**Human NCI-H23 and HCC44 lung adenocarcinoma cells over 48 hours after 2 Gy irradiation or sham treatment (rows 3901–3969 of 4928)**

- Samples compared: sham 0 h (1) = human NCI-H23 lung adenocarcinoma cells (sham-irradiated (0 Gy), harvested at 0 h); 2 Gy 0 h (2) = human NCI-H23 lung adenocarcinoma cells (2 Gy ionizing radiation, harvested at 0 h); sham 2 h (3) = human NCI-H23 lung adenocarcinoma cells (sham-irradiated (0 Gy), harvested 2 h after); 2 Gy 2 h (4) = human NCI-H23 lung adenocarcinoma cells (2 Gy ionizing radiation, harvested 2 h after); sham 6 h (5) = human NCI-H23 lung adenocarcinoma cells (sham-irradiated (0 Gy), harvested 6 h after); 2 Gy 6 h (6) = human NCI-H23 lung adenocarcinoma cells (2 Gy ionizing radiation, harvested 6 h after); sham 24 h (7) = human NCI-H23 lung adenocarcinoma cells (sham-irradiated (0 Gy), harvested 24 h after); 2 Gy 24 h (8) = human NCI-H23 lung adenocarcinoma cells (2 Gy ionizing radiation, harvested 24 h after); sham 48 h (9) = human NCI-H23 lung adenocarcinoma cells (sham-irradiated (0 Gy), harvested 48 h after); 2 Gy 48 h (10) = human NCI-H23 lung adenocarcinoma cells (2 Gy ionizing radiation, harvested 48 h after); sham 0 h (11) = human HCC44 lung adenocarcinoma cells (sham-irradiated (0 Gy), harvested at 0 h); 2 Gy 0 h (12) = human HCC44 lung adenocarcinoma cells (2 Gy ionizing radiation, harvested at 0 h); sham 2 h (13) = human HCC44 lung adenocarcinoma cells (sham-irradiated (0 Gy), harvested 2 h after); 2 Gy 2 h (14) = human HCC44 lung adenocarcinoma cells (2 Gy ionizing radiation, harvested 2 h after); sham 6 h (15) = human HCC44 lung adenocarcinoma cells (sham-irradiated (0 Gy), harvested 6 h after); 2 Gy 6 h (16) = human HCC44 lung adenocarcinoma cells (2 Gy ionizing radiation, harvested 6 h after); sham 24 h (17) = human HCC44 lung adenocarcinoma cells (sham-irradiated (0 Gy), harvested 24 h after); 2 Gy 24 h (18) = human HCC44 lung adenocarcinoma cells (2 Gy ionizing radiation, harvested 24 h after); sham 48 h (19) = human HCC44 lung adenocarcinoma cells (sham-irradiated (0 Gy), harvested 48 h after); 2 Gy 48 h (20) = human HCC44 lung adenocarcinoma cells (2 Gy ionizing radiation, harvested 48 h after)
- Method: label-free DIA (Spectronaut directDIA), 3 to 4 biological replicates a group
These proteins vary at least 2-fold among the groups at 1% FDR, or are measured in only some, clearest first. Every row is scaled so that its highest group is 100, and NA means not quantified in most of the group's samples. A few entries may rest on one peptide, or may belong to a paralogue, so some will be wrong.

gene,accession,name,sham 0 h (1),2 Gy 0 h (2),sham 2 h (3),2 Gy 2 h (4),sham 6 h (5),2 Gy 6 h (6),sham 24 h (7),2 Gy 24 h (8),sham 48 h (9),2 Gy 48 h (10),sham 0 h (11),2 Gy 0 h (12),sham 2 h (13),2 Gy 2 h (14),sham 6 h (15),2 Gy 6 h (16),sham 24 h (17),2 Gy 24 h (18),sham 48 h (19),2 Gy 48 h (20)
DUSP11,O75319,RNA/RNP complex-1-interacting phosphatase,100,80,83,94,100,84,89,89,64,56,60,52,55,53,58,42,50,53,31,62
C9orf85,Q96MD7,Uncharacterized protein C9orf85,58,58,58,51,48,39,40,40,41,50,87,63,99,98,97,100,93,85,96,86
ZSWIM8,A7E2V4,Zinc finger SWIM domain-containing protein 8,44,44,58,51,56,73,75,88,92,100,39,37,43,48,34,41,48,46,43,54
FHIP2B,Q86V87,FHF complex subunit HOOK-interacting protein 2B,63,47,59,100,51,74,66,79,72,65,NA,22,NA,42,27,NA,NA,NA,NA,NA
RPL23,P62829,Large ribosomal subunit protein uL14,53,47,63,70,69,58,58,56,59,57,90,93,100,84,90,92,73,69,68,74
NRBF2,Q96F24,Nuclear receptor-binding factor 2,43,53,55,49,37,58,52,45,42,47,75,73,68,72,82,83,100,71,100,66
TSC22D2,O75157,TSC22 domain family protein 2,64,71,100,65,58,100,87,84,99,99,32,29,44,52,21,33,73,47,58,38
HERC5,Q9UII4,E3 ISG15--protein ligase HERC5,69,81,83,84,81,80,87,79,100,94,45,34,52,56,38,41,48,53,34,49
WDR43,Q15061,WD repeat-containing protein 43,100,31,27,28,28,27,29,27,21,18,40,54,40,41,53,46,31,42,24,27
NDUFS8,O00217,"NADH dehydrogenase [ubiquinone] iron-sulfur protein 8, mitochondrial",82,70,59,57,60,53,52,49,42,47,93,100,72,78,83,85,79,93,100,88
ALG13,Q9NP73,UDP-N-acetylglucosamine transferase subunit ALG13,77,100,83,67,88,79,77,86,63,78,53,59,51,63,52,67,51,58,40,54
PAN2,Q504Q3,PAN2-PAN3 deadenylation complex catalytic subunit PAN2,48,57,65,61,61,59,70,76,81,100,53,36,44,46,47,38,28,38,38,46
ZWINT,O95229,Outer kinetochore KNL1 complex subunit ZWINT,68,73,98,73,84,100,91,83,65,74,46,50,50,62,49,54,55,40,69,53
MRPS30,Q9NP92,Large ribosomal subunit protein mL65,82,81,58,76,69,63,60,62,55,47,93,94,85,78,76,84,74,90,81,100
CPM,P14384,Carboxypeptidase M,71,98,60,66,80,55,64,65,100,89,44,65,53,54,59,54,44,60,35,35
BPIFB1,Q8TDL5,BPI fold-containing family B member 1,NA,NA,NA,NA,NA,NA,NA,NA,100,NA,NA,NA,21,NA,NA,NA,NA,NA,NA,NA
TCOF1,E7ETY2,Treacle ribosome biogenesis factor 1,83,63,100,57,64,67,76,71,77,77,42,49,42,51,55,48,60,62,75,58
POLR1F,Q3B726,DNA-directed RNA polymerase I subunit RPA43,100,67,79,77,68,70,77,85,58,68,58,61,43,48,46,50,48,42,44,45
TFAP2C,Q92754,Transcription factor AP-2 gamma,100,53,53,31,52,52,57,53,59,40,NA,NA,NA,NA,NA,NA,NA,NA,NA,NA
NMNAT1,Q9HAN9,Nicotinamide/nicotinic acid mononucleotide adenylyltransferase 1,68,50,71,45,48,56,65,50,72,58,38,34,46,50,53,47,71,70,94,100
NOA1,Q8NC60,Nitric oxide-associated protein 1,96,92,69,85,97,72,68,70,49,48,100,89,86,83,82,93,76,88,81,100
TEX30,Q5JUR7,Testis-expressed protein 30,51,38,48,44,50,40,43,40,41,41,74,100,59,81,69,69,55,63,49,57
RAPGEF6,Q8TEU7,Rap guanine nucleotide exchange factor 6,51,53,68,66,61,64,70,87,89,100,40,45,68,46,51,50,47,45,53,46
RPL7A,P62424,Large ribosomal subunit protein eL8,53,46,60,68,63,54,56,60,56,56,93,100,96,77,82,91,68,72,58,72
ZC3H4,Q9UPT8,Zinc finger CCCH domain-containing protein 4,50,49,75,61,58,64,70,68,57,61,77,70,100,93,96,100,78,74,93,90
KIF15,Q9NS87,Kinesin-like protein KIF15,76,76,86,91,81,96,100,96,86,85,37,64,52,46,49,56,60,49,47,40
HP1BP3,Q5SSJ5,Heterochromatin protein 1-binding protein 3,100,44,42,36,44,48,55,54,52,49,35,41,25,28,35,26,33,39,34,37
CDYL,Q9Y232,Chromodomain Y-like protein,73,55,44,45,41,34,48,45,49,37,100,87,75,87,100,73,71,94,78,75
ANAPC2,Q9UJX6,Anaphase-promoting complex subunit 2,74,71,76,75,62,77,78,75,50,48,88,78,87,83,98,100,88,82,65,58
NXF1,Q9UBU9,Nuclear RNA export factor 1,100,75,72,79,71,69,79,68,56,59,80,85,60,64,75,70,53,69,33,38
KIRREL1,Q96J84,Kin of IRRE-like protein 1,93,100,78,77,89,89,68,75,71,54,58,55,52,58,57,58,44,56,57,49
KCTD20,Q7Z5Y7,BTB/POZ domain-containing protein KCTD20,58,58,66,61,67,80,74,100,94,91,58,66,28,31,26,38,37,41,25,29
MANF,P55145,Mesencephalic astrocyte-derived neurotrophic factor,58,73,58,47,53,51,52,43,53,57,73,73,62,76,77,71,72,65,100,73
ACTG2,P63267,"Actin, gamma-enteric smooth muscle",95,53,98,96,87,80,71,67,100,99,67,82,46,49,44,31,38,41,32,26
BNIP3L,O60238,BCL2/adenovirus E1B 19 kDa protein-interacting protein 3-like,53,73,87,54,100,99,96,55,97,92,NA,NA,NA,NA,NA,NA,41,32,35,30
FOXJ3,Q9UPW0,Forkhead box protein J3,81,89,90,62,77,76,74,63,71,100,35,38,40,52,44,57,59,52,78,70
HNRNPA0,Q13151,Heterogeneous nuclear ribonucleoprotein A0,100,57,51,46,67,51,64,48,38,37,46,50,32,38,36,30,36,42,33,39
ZBED5,Q49AG3,Zinc finger BED domain-containing protein 5,42,38,58,61,59,45,46,57,50,53,67,89,82,77,97,100,71,99,70,87
TUBB2B,Q9BVA1,Tubulin beta-2B chain,26,40,38,53,40,45,50,65,100,98,NA,NA,NA,57,NA,NA,NA,NA,NA,NA
GOT2,P00505,"Aspartate aminotransferase, mitochondrial",56,61,48,44,47,43,41,38,42,42,54,63,54,65,62,63,69,75,100,76
MASTL,Q96GX5,Serine/threonine-protein kinase greatwall,58,68,64,72,75,72,78,93,100,82,40,23,50,36,37,36,42,41,35,25
ACP1,P24666,Low molecular weight phosphotyrosine protein phosphatase,59,61,77,75,66,72,77,81,85,100,42,35,50,43,51,43,72,49,57,45
NRF1,Q16656,Nuclear respiratory factor 1,81,71,100,64,70,90,77,65,86,83,44,46,46,51,53,46,56,47,55,53
MREG,Q8N565,Melanoregulin,72,90,58,53,67,55,71,64,77,100,60,42,25,57,45,48,43,44,59,52
AGPAT5,Q9NUQ2,1-acyl-sn-glycerol-3-phosphate acyltransferase epsilon,100,96,67,84,92,78,63,69,59,44,83,74,66,64,64,69,53,63,53,60
LRSAM1,Q6UWE0,E3 ubiquitin-protein ligase LRSAM1,81,72,86,83,81,91,90,98,97,100,43,44,55,54,51,59,69,59,64,69
ZFR,Q96KR1,Zinc finger RNA-binding protein,100,50,39,36,48,40,53,40,26,24,40,50,30,34,34,27,29,39,32,35
APEX1,P27695,DNA repair nuclease/redox regulator APEX1,50,52,44,56,51,53,52,57,64,59,77,81,100,91,88,95,89,80,84,85
NCR3LG1,Q68D85,Natural cytotoxicity triggering receptor 3 ligand 1,75,100,86,63,86,87,79,65,52,60,32,33,26,47,27,33,39,49,84,53
PAGR1,Q9BTK6,PAXIP1-associated glutamate-rich protein 1,100,88,97,57,61,86,96,36,65,30,59,36,NA,50,21,28,36,33,33,66
SOX13,Q9UN79,Transcription factor SOX-13,82,79,100,81,88,89,64,47,35,32,71,56,61,61,63,76,56,44,70,63
RNF130,Q86XS8,E3 ubiquitin-protein ligase RNF130,28,33,33,31,44,38,40,NA,34,NA,49,NA,68,64,67,67,67,76,69,100
CAD,P27708,Multifunctional protein CAD,43,43,59,69,55,63,58,73,76,73,70,79,100,70,77,90,95,68,82,79
MUC5AC,P98088,Mucin-5AC,NA,NA,NA,NA,NA,NA,NA,NA,NA,NA,42,30,58,58,52,33,69,82,93,100
MRPL22,Q9NWU5,Large ribosomal subunit protein uL22m,75,72,55,68,76,55,57,61,55,48,93,100,83,80,83,100,77,94,80,100
NCL,P19338,Nucleolin,61,52,100,65,63,79,88,82,72,81,40,45,49,49,49,39,66,48,57,43
SYNE2,Q8WXH0,Nesprin-2,61,58,46,48,55,48,68,66,100,51,47,39,33,40,38,33,44,56,57,68
MPV17,P39210,Mitochondrial inner membrane protein Mpv17,100,90,61,61,94,57,65,65,54,63,43,44,36,59,44,44,39,45,35,40
TRIR,Q9BQ61,Telomerase RNA component interacting RNase,68,59,80,56,52,57,59,45,47,50,79,89,82,91,100,88,86,79,97,77
DVL1,O14640,Segment polarity protein dishevelled homolog DVL-1,34,33,43,50,42,43,43,55,55,58,59,57,100,64,61,65,59,49,39,59
C11orf68,Q9H3H3,UPF0696 protein C11orf68,61,56,76,77,65,67,76,79,100,100,42,37,80,60,67,55,75,52,59,47
RPL14,P50914,Large ribosomal subunit protein eL14,51,47,57,71,66,52,55,55,56,55,91,100,96,85,90,87,69,72,64,77
BNIP3,Q12983,BCL2/adenovirus E1B 19 kDa protein-interacting protein 3,45,54,47,49,45,46,52,28,34,37,62,65,73,73,58,71,79,75,100,93
PYGB,P11216,"Glycogen phosphorylase, brain form",46,42,52,61,52,59,55,71,83,100,42,35,46,41,41,41,64,33,41,31
CLTA,P09496,Clathrin light chain A,70,71,94,75,68,88,100,85,87,94,45,48,53,63,58,47,75,58,78,62
PSMD2,Q13200,26S proteasome non-ATPase regulatory subunit 2,40,40,59,63,47,59,63,71,79,77,76,73,95,78,88,88,100,68,64,48
MAPK8,P45983,Mitogen-activated protein kinase 8,54,63,66,77,62,73,71,73,68,100,31,55,50,44,41,50,49,37,33,39
SLC25A19,Q9HC21,Mitochondrial thiamine pyrophosphate carrier,71,71,50,59,68,52,49,56,50,46,91,100,85,86,78,88,71,77,79,86
ADCY9,O60503,Adenylate cyclase type 9,55,38,22,29,27,37,44,43,44,49,77,61,58,57,57,73,63,75,100,100